# Staphylococcus aureus JE2 ancestral and evolved tcyA-mutant proteomes in TSB versus Pseudomonas aeruginosa supernatant (rows 1–114 of 229)

The methicillin-resistant Staphylococcus aureus strain JE2 was grown either in plain tryptic soy broth or in broth containing 30% cell-free spent supernatant from Pseudomonas aeruginosa PAO1. Two otherwise isogenic strains were compared: the ancestor, and an evolved clone from 30 days of exposure to that supernatant. The evolved clone carries a frameshift in tcyA, which encodes the substrate-binding component of the TcyABC L-cystine importer. P. aeruginosa secretes compounds that inhibit S. aureus, including quinolones and the toxic cysteine analogue selenocystine.

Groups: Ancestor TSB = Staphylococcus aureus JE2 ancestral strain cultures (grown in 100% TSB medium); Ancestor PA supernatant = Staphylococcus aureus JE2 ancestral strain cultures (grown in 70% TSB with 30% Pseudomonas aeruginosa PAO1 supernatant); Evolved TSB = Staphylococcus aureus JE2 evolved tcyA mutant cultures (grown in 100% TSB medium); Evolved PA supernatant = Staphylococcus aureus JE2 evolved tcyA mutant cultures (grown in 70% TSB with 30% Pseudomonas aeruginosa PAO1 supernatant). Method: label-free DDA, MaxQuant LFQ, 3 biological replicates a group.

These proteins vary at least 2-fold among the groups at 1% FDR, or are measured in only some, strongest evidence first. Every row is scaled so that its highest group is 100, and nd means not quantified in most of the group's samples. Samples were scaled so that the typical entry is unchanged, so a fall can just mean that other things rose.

• lcl_CP020619.1_prot_ARG46477.1_2062 (staphopain A); Ancestor TSB = 77, Ancestor PA supernatant = <1, Evolved TSB = 100, Evolved PA supernatant = 2
• lcl_CP020619.1_prot_ARG45437.1_966 (glycerophosphodiester phosphodiesterase); Ancestor TSB = 1, Ancestor PA supernatant = 61, Evolved TSB = 2, Evolved PA supernatant = 100
• lcl_CP020619.1_prot_ARG47225.1_2863 (N-acetylmuramoyl-L-alanine amidase); Ancestor TSB = 57, Ancestor PA supernatant = <1, Evolved TSB = 100, Evolved PA supernatant = <1
• lcl_CP020619.1_prot_ARG47311.1_252 (nickel ABC transporter substrate-binding protein); Ancestor TSB = 51, Ancestor PA supernatant = 5, Evolved TSB = 100, Evolved PA supernatant = <1
• lcl_CP020619.1_prot_ARG46580.1_2169 (succinyl-diaminopimelate desuccinylase); Ancestor TSB = 40, Ancestor PA supernatant = 2, Evolved TSB = 100, Evolved PA supernatant = 2
• lcl_CP020619.1_prot_ARG46579.1_2168 (gamma-hemolysin subunit B); Ancestor TSB = 48, Ancestor PA supernatant = 2, Evolved TSB = 100, Evolved PA supernatant = 3
• lcl_CP020619.1_prot_ARG46976.1_2593 (amino acid ABC transporter substrate-binding protein); Ancestor TSB = 100, Ancestor PA supernatant = 58, Evolved TSB = <1, Evolved PA supernatant = nd
• lcl_CP020619.1_prot_ARG45647.1_1183 (alpha-hemolysin); Ancestor TSB = 84, Ancestor PA supernatant = 2, Evolved TSB = 100, Evolved PA supernatant = 4
• lcl_CP020619.1_prot_ARG44641.1_117 (oleate hydratase); Ancestor TSB = nd, Ancestor PA supernatant = 100, Evolved TSB = 2, Evolved PA supernatant = 72
• lcl_CP020619.1_prot_ARG46982.1_2600 (immunoglobulin-binding protein sbi); Ancestor TSB = 91, Ancestor PA supernatant = 4, Evolved TSB = 100, Evolved PA supernatant = 8
• lcl_CP020619.1_prot_ARG44613.1_82 (hypothetical protein); Ancestor TSB = 66, Ancestor PA supernatant = 8, Evolved TSB = 100, Evolved PA supernatant = 5
• lcl_CP020619.1_prot_ARG46509.1_2095 (MAP domain-containing protein); Ancestor TSB = 50, Ancestor PA supernatant = 3, Evolved TSB = 100, Evolved PA supernatant = 7
• lcl_CP020619.1_prot_ARG45339.1_862 (clumping factor A); Ancestor TSB = 70, Ancestor PA supernatant = 7, Evolved TSB = 100, Evolved PA supernatant = 8
• lcl_CP020619.1_prot_ARG45775.1_1318 (2-oxoacid ferredoxin oxidoreductase); Ancestor TSB = 3, Ancestor PA supernatant = 100, Evolved TSB = 7, Evolved PA supernatant = 69
• lcl_CP020619.1_prot_ARG44573.1_33 (PBP2a family beta-lactam-resistant peptidoglycan transpeptidase MecA); Ancestor TSB = 77, Ancestor PA supernatant = 20, Evolved TSB = 100, Evolved PA supernatant = 7
• lcl_CP020619.1_prot_ARG45467.1_996 (peptide ABC transporter substrate-binding protein); Ancestor TSB = 86, Ancestor PA supernatant = 11, Evolved TSB = 100, Evolved PA supernatant = 1
• lcl_CP020619.1_prot_ARG47095.1_2725 (lactate dehydrogenase); Ancestor TSB = 14, Ancestor PA supernatant = 100, Evolved TSB = 12, Evolved PA supernatant = 86
• lcl_CP020619.1_prot_ARG44597.1_65 (ornithine carbamoyltransferase 1, catabolic); Ancestor TSB = 9, Ancestor PA supernatant = 96, Evolved TSB = 11, Evolved PA supernatant = 100
• lcl_CP020619.1_prot_ARG45774.1_1317 (2-oxoglutarate ferredoxin oxidoreductase subunit alpha); Ancestor TSB = 8, Ancestor PA supernatant = 99, Evolved TSB = 6, Evolved PA supernatant = 100
• lcl_CP020619.1_prot_ARG44894.1_389 (5-methyltetrahydropteroyltriglutamate--homocysteine methyltransferase); Ancestor TSB = 76, Ancestor PA supernatant = 3, Evolved TSB = 100, Evolved PA supernatant = 6
• lcl_CP020619.1_prot_ARG44755.1_239 (formate acetyltransferase); Ancestor TSB = 15, Ancestor PA supernatant = 90, Evolved TSB = 15, Evolved PA supernatant = 100
• lcl_CP020619.1_prot_ARG44596.1_64 (carbamate kinase); Ancestor TSB = 8, Ancestor PA supernatant = 87, Evolved TSB = 7, Evolved PA supernatant = 100
• lcl_CP020619.1_prot_ARG44600.1_68 (arginine deiminase); Ancestor TSB = 9, Ancestor PA supernatant = 83, Evolved TSB = 10, Evolved PA supernatant = 100
• lcl_CP020619.1_prot_ARG46703.1_2302 (DNA starvation/stationary phase protection protein); Ancestor TSB = 6, Ancestor PA supernatant = 100, Evolved TSB = 5, Evolved PA supernatant = 58
• lcl_CP020619.1_prot_ARG45655.1_1191 (carbamate kinase 1); Ancestor TSB = 17, Ancestor PA supernatant = 89, Evolved TSB = 13, Evolved PA supernatant = 100
• lcl_CP020619.1_prot_ARG44970.1_471 (phenol-soluble modulin alpha 3 peptide); Ancestor TSB = 100, Ancestor PA supernatant = 2, Evolved TSB = 72, Evolved PA supernatant = 4
• lcl_CP020619.1_prot_ARG44963.1_464 (tandem-type lipoprotein); Ancestor TSB = 100, Ancestor PA supernatant = 22, Evolved TSB = 100, Evolved PA supernatant = 12
• lcl_CP020619.1_prot_ARG46252.1_1817 (citrate synthase); Ancestor TSB = 87, Ancestor PA supernatant = 17, Evolved TSB = 100, Evolved PA supernatant = 20
• lcl_CP020619.1_prot_ARG44912.1_408 (peptidase); Ancestor TSB = 66, Ancestor PA supernatant = 22, Evolved TSB = 100, Evolved PA supernatant = 8
• lcl_CP020619.1_prot_ARG46239.1_1803 (threonine--tRNA ligase); Ancestor TSB = 21, Ancestor PA supernatant = 100, Evolved TSB = 19, Evolved PA supernatant = 99
• lcl_CP020619.1_prot_ARG45667.1_1204 (penicillin-binding protein); Ancestor TSB = 97, Ancestor PA supernatant = 26, Evolved TSB = 100, Evolved PA supernatant = 11
• lcl_CP020619.1_prot_ARG47196.1_2833 (sulfite reductase); Ancestor TSB = 19, Ancestor PA supernatant = 100, Evolved TSB = 16, Evolved PA supernatant = 93
• lcl_CP020619.1_prot_ARG44768.1_255 (nitric oxide dioxygenase); Ancestor TSB = 18, Ancestor PA supernatant = 94, Evolved TSB = 21, Evolved PA supernatant = 100
• lcl_CP020619.1_prot_ARG47122.1_2754 (ATP-dependent Clp protease ATP-binding subunit); Ancestor TSB = 20, Ancestor PA supernatant = 100, Evolved TSB = 24, Evolved PA supernatant = 98
• lcl_CP020619.1_prot_ARG46957.1_2574 (nitrate reductase subunit beta); Ancestor TSB = 19, Ancestor PA supernatant = 100, Evolved TSB = 16, Evolved PA supernatant = 72
• lcl_CP020619.1_prot_ARG47235.1_2873 (serine-rich adhesin); Ancestor TSB = 100, Ancestor PA supernatant = 5, Evolved TSB = 67, Evolved PA supernatant = 8
• lcl_CP020619.1_prot_ARG45250.1_766 (hypothetical protein); Ancestor TSB = 72, Ancestor PA supernatant = 23, Evolved TSB = 100, Evolved PA supernatant = 12
• lcl_CP020619.1_prot_ARG44562.1_22 (hypothetical protein); Ancestor TSB = 92, Ancestor PA supernatant = 9, Evolved TSB = 100, Evolved PA supernatant = nd
• lcl_CP020619.1_prot_ARG45654.1_1190 (ornithine carbamoyltransferase); Ancestor TSB = 23, Ancestor PA supernatant = 100, Evolved TSB = 18, Evolved PA supernatant = 100
• lcl_CP020619.1_prot_ARG46958.1_2575 (nitrate reductase subunit alpha); Ancestor TSB = 17, Ancestor PA supernatant = 97, Evolved TSB = 11, Evolved PA supernatant = 100
• lcl_CP020619.1_prot_ARG46329.1_1898 (6,7-dimethyl-8-ribityllumazine synthase); Ancestor TSB = 100, Ancestor PA supernatant = 11, Evolved TSB = 72, Evolved PA supernatant = 15
• lcl_CP020619.1_prot_ARG46211.1_1773 (rod shape-determining protein MreC); Ancestor TSB = 100, Ancestor PA supernatant = 27, Evolved TSB = 90, Evolved PA supernatant = 14
• lcl_CP020619.1_prot_ARG47251.1_2891 (Lipase 1); Ancestor TSB = 71, Ancestor PA supernatant = 10, Evolved TSB = 100, Evolved PA supernatant = 29
• lcl_CP020619.1_prot_ARG45633.1_1168 (succinate dehydrogenase iron-sulfur subunit); Ancestor TSB = 100, Ancestor PA supernatant = 21, Evolved TSB = 82, Evolved PA supernatant = 29
• lcl_CP020619.1_prot_ARG45343.1_866 (thermonuclease); Ancestor TSB = 5, Ancestor PA supernatant = 51, Evolved TSB = nd, Evolved PA supernatant = 100
• lcl_CP020619.1_prot_ARG46975.1_2592 (amino acid ABC transporter permease); Ancestor TSB = 100, Ancestor PA supernatant = 50, Evolved TSB = 6, Evolved PA supernatant = 9
• lcl_CP020619.1_prot_ARG44816.1_307 (type VII secretion protein EsaA); Ancestor TSB = 74, Ancestor PA supernatant = 7, Evolved TSB = 100, Evolved PA supernatant = 6
• lcl_CP020619.1_prot_ARG46858.1_2468 (CHAP domain-containing protein); Ancestor TSB = 84, Ancestor PA supernatant = 21, Evolved TSB = 100, Evolved PA supernatant = 12
• lcl_CP020619.1_prot_ARG45670.1_1207 (cell division protein DivIB); Ancestor TSB = 100, Ancestor PA supernatant = 29, Evolved TSB = 78, Evolved PA supernatant = 15
• lcl_CP020619.1_prot_ARG46403.1_1982 (foldase); Ancestor TSB = 65, Ancestor PA supernatant = 33, Evolved TSB = 100, Evolved PA supernatant = 16
• lcl_CP020619.1_prot_ARG47340.1_1192 (hypothetical protein); Ancestor TSB = 13, Ancestor PA supernatant = 94, Evolved TSB = 18, Evolved PA supernatant = 100
• lcl_CP020619.1_prot_ARG46281.1_1848 (D-3-phosphoglycerate dehydrogenase); Ancestor TSB = 100, Ancestor PA supernatant = 16, Evolved TSB = 94, Evolved PA supernatant = 25
• lcl_CP020619.1_prot_ARG44728.1_212 (permease); Ancestor TSB = 100, Ancestor PA supernatant = 22, Evolved TSB = 88, Evolved PA supernatant = 41
• lcl_CP020619.1_prot_ARG45845.1_1390 (mechanosensitive ion channel protein MscL); Ancestor TSB = 94, Ancestor PA supernatant = 14, Evolved TSB = 100, Evolved PA supernatant = 18
• lcl_CP020619.1_prot_ARG46889.1_2502 (imidazolonepropionase); Ancestor TSB = 100, Ancestor PA supernatant = 19, Evolved TSB = 68, Evolved PA supernatant = 25
• lcl_CP020619.1_prot_ARG46890.1_2503 (urocanate hydratase); Ancestor TSB = 100, Ancestor PA supernatant = 20, Evolved TSB = 54, Evolved PA supernatant = 24
• lcl_CP020619.1_prot_ARG44635.1_107 (1-phosphatidylinositol phosphodiesterase); Ancestor TSB = 42, Ancestor PA supernatant = nd, Evolved TSB = 100, Evolved PA supernatant = 7
• lcl_CP020619.1_prot_ARG44920.1_416 (alkyl hydroperoxide reductase subunit F); Ancestor TSB = 27, Ancestor PA supernatant = 100, Evolved TSB = 25, Evolved PA supernatant = 97
• lcl_CP020619.1_prot_ARG47387.1_2603 (gamma-hemolysin component A); Ancestor TSB = 14, Ancestor PA supernatant = 41, Evolved TSB = 16, Evolved PA supernatant = 100
• lcl_CP020619.1_prot_ARG44859.1_351 (lipase); Ancestor TSB = 91, Ancestor PA supernatant = 19, Evolved TSB = 100, Evolved PA supernatant = 47
• lcl_CP020619.1_prot_ARG46118.1_1676 (penicillin-binding protein); Ancestor TSB = 100, Ancestor PA supernatant = 35, Evolved TSB = 95, Evolved PA supernatant = 21
• lcl_CP020619.1_prot_ARG46971.1_2588 (protein-disulfide isomerase); Ancestor TSB = 100, Ancestor PA supernatant = 31, Evolved TSB = 68, Evolved PA supernatant = 14
• lcl_CP020619.1_prot_ARG45940.1_1490 (alanine dehydrogenase); Ancestor TSB = 29, Ancestor PA supernatant = 100, Evolved TSB = 35, Evolved PA supernatant = 98
• lcl_CP020619.1_prot_ARG46913.1_2526 (multidrug efflux protein); Ancestor TSB = 28, Ancestor PA supernatant = 100, Evolved TSB = 28, Evolved PA supernatant = 76
• lcl_CP020619.1_prot_ARG47161.1_2797 (dihydroorotate dehydrogenase (quinone)); Ancestor TSB = 39, Ancestor PA supernatant = 100, Evolved TSB = 26, Evolved PA supernatant = 87
• lcl_CP020619.1_prot_ARG44612.1_81 (copper-translocating P-type ATPase); Ancestor TSB = 100, Ancestor PA supernatant = 15, Evolved TSB = 69, Evolved PA supernatant = 15
• lcl_CP020619.1_prot_ARG47236.1_2874 (flavin reductase); Ancestor TSB = 100, Ancestor PA supernatant = 8, Evolved TSB = 25, Evolved PA supernatant = 13
• lcl_CP020619.1_prot_ARG45085.1_589 (FMN-dependent NADH-azoreductase); Ancestor TSB = 16, Ancestor PA supernatant = 100, Evolved TSB = 14, Evolved PA supernatant = 53
• lcl_CP020619.1_prot_ARG47381.1_2481 (transcriptional regulator); Ancestor TSB = 88, Ancestor PA supernatant = 37, Evolved TSB = 100, Evolved PA supernatant = 18
• lcl_CP020619.1_prot_ARG45369.1_894 (exotoxin); Ancestor TSB = 54, Ancestor PA supernatant = 9, Evolved TSB = 100, Evolved PA supernatant = 16
• lcl_CP020619.1_prot_ARG46470.1_2055 (hypothetical protein); Ancestor TSB = 100, Ancestor PA supernatant = 41, Evolved TSB = 92, Evolved PA supernatant = 18
• lcl_CP020619.1_prot_ARG46483.1_2068 (nitric oxide synthase oxygenase); Ancestor TSB = 29, Ancestor PA supernatant = 100, Evolved TSB = 20, Evolved PA supernatant = 94
• lcl_CP020619.1_prot_ARG45861.1_1408 (regulatory protein MsrR); Ancestor TSB = 87, Ancestor PA supernatant = 38, Evolved TSB = 100, Evolved PA supernatant = 29
• lcl_CP020619.1_prot_ARG45913.1_1462 (2-oxoglutarate dehydrogenase E1 component); Ancestor TSB = 92, Ancestor PA supernatant = 29, Evolved TSB = 100, Evolved PA supernatant = 37
• lcl_CP020619.1_prot_ARG45922.1_1471 (serine protease); Ancestor TSB = 90, Ancestor PA supernatant = 35, Evolved TSB = 100, Evolved PA supernatant = 27
• lcl_CP020619.1_prot_ARG45335.1_858 (DUF5067 domain-containing protein); Ancestor TSB = 62, Ancestor PA supernatant = 49, Evolved TSB = 100, Evolved PA supernatant = 18
• lcl_CP020619.1_prot_ARG45939.1_1489 (serine/threonine dehydratase); Ancestor TSB = 31, Ancestor PA supernatant = 100, Evolved TSB = 28, Evolved PA supernatant = 92
• lcl_CP020619.1_prot_ARG46770.1_2374 (acetolactate synthase); Ancestor TSB = 32, Ancestor PA supernatant = 100, Evolved TSB = 31, Evolved PA supernatant = 66
• lcl_CP020619.1_prot_ARG47094.1_2724 (NAD(P)H-dependent oxidoreductase); Ancestor TSB = 27, Ancestor PA supernatant = 100, Evolved TSB = 24, Evolved PA supernatant = 84
• lcl_CP020619.1_prot_ARG46119.1_1677 (superoxide dismutase); Ancestor TSB = 11, Ancestor PA supernatant = 100, Evolved TSB = 11, Evolved PA supernatant = 21
• lcl_CP020619.1_prot_ARG45413.1_940 (D-alanyl-lipoteichoic acid biosynthesis protein DltD); Ancestor TSB = 88, Ancestor PA supernatant = 48, Evolved TSB = 100, Evolved PA supernatant = 22
• lcl_CP020619.1_prot_ARG45518.1_1049 (GNAT family N-acetyltransferase); Ancestor TSB = nd, Ancestor PA supernatant = 85, Evolved TSB = 26, Evolved PA supernatant = 100
• lcl_CP020619.1_prot_ARG44921.1_417 (peroxiredoxin); Ancestor TSB = 15, Ancestor PA supernatant = 100, Evolved TSB = 14, Evolved PA supernatant = 58
• lcl_CP020619.1_prot_ARG46292.1_1859 (acetate--CoA ligase); Ancestor TSB = 100, Ancestor PA supernatant = 25, Evolved TSB = 93, Evolved PA supernatant = 47
• lcl_CP020619.1_prot_ARG46336.1_1906 (autolysin); Ancestor TSB = 97, Ancestor PA supernatant = 56, Evolved TSB = 100, Evolved PA supernatant = 20
• lcl_CP020619.1_prot_ARG47086.1_2715 (lantibiotic ABC transporter ATP-binding protein); Ancestor TSB = 100, Ancestor PA supernatant = 33, Evolved TSB = 70, Evolved PA supernatant = 36
• lcl_CP020619.1_prot_ARG44983.1_484 (ABC transporter substrate-binding protein); Ancestor TSB = 100, Ancestor PA supernatant = 25, Evolved TSB = 78, Evolved PA supernatant = 21
• lcl_CP020619.1_prot_ARG45095.1_599 (glucosamine-6-phosphate deaminase); Ancestor TSB = 31, Ancestor PA supernatant = 100, Evolved TSB = 30, Evolved PA supernatant = 82
• lcl_CP020619.1_prot_ARG46875.1_2487 (MurR/RpiR family transcriptional regulator); Ancestor TSB = 100, Ancestor PA supernatant = 27, Evolved TSB = 81, Evolved PA supernatant = 45
• lcl_CP020619.1_prot_ARG45545.1_1078 (phosphoribosylaminoimidazolesuccinocarboxamide synthase); Ancestor TSB = 100, Ancestor PA supernatant = 34, Evolved TSB = 88, Evolved PA supernatant = 46
• lcl_CP020619.1_prot_ARG46096.1_1654 (hypothetical protein); Ancestor TSB = 74, Ancestor PA supernatant = 47, Evolved TSB = 100, Evolved PA supernatant = 19
• lcl_CP020619.1_prot_ARG44980.1_481 (cystathionine gamma-synthase); Ancestor TSB = 37, Ancestor PA supernatant = 96, Evolved TSB = 35, Evolved PA supernatant = 100
• lcl_CP020619.1_prot_ARG46974.1_2591 (amino acid ABC transporter ATP-binding protein); Ancestor TSB = 100, Ancestor PA supernatant = 84, Evolved TSB = 29, Evolved PA supernatant = 28
• lcl_CP020619.1_prot_ARG47131.1_2764 (copper-exporting P-type ATPase A); Ancestor TSB = 100, Ancestor PA supernatant = 20, Evolved TSB = 76, Evolved PA supernatant = 34
• lcl_CP020619.1_prot_ARG46004.1_1558 (phage tail tape measure protein); Ancestor TSB = 57, Ancestor PA supernatant = 23, Evolved TSB = 100, Evolved PA supernatant = 53
• lcl_CP020619.1_prot_ARG44789.1_277 (iron-sulfur cluster repair protein ScdA); Ancestor TSB = 27, Ancestor PA supernatant = 100, Evolved TSB = 19, Evolved PA supernatant = 49
• lcl_CP020619.1_prot_ARG46869.1_2480 (formate dehydrogenase subunit alpha); Ancestor TSB = 91, Ancestor PA supernatant = 38, Evolved TSB = 100, Evolved PA supernatant = 39
• lcl_CP020619.1_prot_ARG46324.1_1892 (MarR family transcriptional regulator); Ancestor TSB = 28, Ancestor PA supernatant = 100, Evolved TSB = 19, Evolved PA supernatant = 63
• lcl_CP020619.1_prot_ARG44547.1_7 (NAD(P)H-hydrate dehydratase); Ancestor TSB = 35, Ancestor PA supernatant = 79, Evolved TSB = 26, Evolved PA supernatant = 100
• lcl_CP020619.1_prot_ARG45912.1_1461 (dihydrolipoyllysine-residue succinyltransferase component of 2-oxoglutarate dehydrogenase complex); Ancestor TSB = 55, Ancestor PA supernatant = 21, Evolved TSB = 100, Evolved PA supernatant = 41
• lcl_CP020619.1_prot_ARG46853.1_2463 (transcriptional regulator); Ancestor TSB = 73, Ancestor PA supernatant = 35, Evolved TSB = 100, Evolved PA supernatant = 32
• lcl_CP020619.1_prot_ARG45847.1_1393 (aconitate hydratase); Ancestor TSB = 100, Ancestor PA supernatant = 39, Evolved TSB = 88, Evolved PA supernatant = 39
• lcl_CP020619.1_prot_ARG45830.1_1375 (catalase); Ancestor TSB = 33, Ancestor PA supernatant = 80, Evolved TSB = 38, Evolved PA supernatant = 100
• lcl_CP020619.1_prot_ARG45382.1_907 (phage capsid protein); Ancestor TSB = 97, Ancestor PA supernatant = 27, Evolved TSB = 100, Evolved PA supernatant = 30
• lcl_CP020619.1_prot_ARG46414.1_1994 (class II fumarate hydratase); Ancestor TSB = 100, Ancestor PA supernatant = 36, Evolved TSB = 76, Evolved PA supernatant = 41
• lcl_CP020619.1_prot_ARG45632.1_1167 (succinate dehydrogenase flavoprotein subunit); Ancestor TSB = 100, Ancestor PA supernatant = 32, Evolved TSB = 86, Evolved PA supernatant = 45
• lcl_CP020619.1_prot_ARG45544.1_1077 (5-(carboxyamino)imidazole ribonucleotide synthase); Ancestor TSB = 100, Ancestor PA supernatant = 32, Evolved TSB = 93, Evolved PA supernatant = 43
• lcl_CP020619.1_prot_ARG47327.1_656 (ABC transporter substrate-binding protein); Ancestor TSB = 100, Ancestor PA supernatant = 37, Evolved TSB = 80, Evolved PA supernatant = 23
• lcl_CP020619.1_prot_ARG44688.1_168 (bifunctional acetaldehyde-CoA/alcohol dehydrogenase); Ancestor TSB = 88, Ancestor PA supernatant = 37, Evolved TSB = 100, Evolved PA supernatant = 33
• lcl_CP020619.1_prot_ARG44559.1_19 (adenylosuccinate synthetase); Ancestor TSB = 91, Ancestor PA supernatant = 38, Evolved TSB = 100, Evolved PA supernatant = 45
• lcl_CP020619.1_prot_ARG45893.1_1441 (aspartate-semialdehyde dehydrogenase); Ancestor TSB = 91, Ancestor PA supernatant = 37, Evolved TSB = 100, Evolved PA supernatant = 54
• lcl_CP020619.1_prot_ARG46267.1_1833 (universal stress protein UspA); Ancestor TSB = 35, Ancestor PA supernatant = 100, Evolved TSB = 36, Evolved PA supernatant = 86
• lcl_CP020619.1_prot_ARG46769.1_2373 (acetolactate decarboxylase); Ancestor TSB = 34, Ancestor PA supernatant = 100, Evolved TSB = 36, Evolved PA supernatant = 79
• lcl_CP020619.1_prot_ARG45182.1_697 (D-alanyl-D-alanine carboxypeptidase); Ancestor TSB = 88, Ancestor PA supernatant = 42, Evolved TSB = 100, Evolved PA supernatant = 31

Secreted and surface virulence factors are highest in plain broth and drop to about a tenth or less of that with Pseudomonas supernatant; these include alpha-hemolysin, gamma-hemolysin subunit B, staphopain A, phenol-soluble modulin alpha 3, Sbi and clumping factor A. The arginine deiminase pathway, lactate dehydrogenase and formate acetyltransferase instead peak with supernatant, which points to a shift toward fermentative metabolism. The stationary-phase DNA protection protein also rises with supernatant.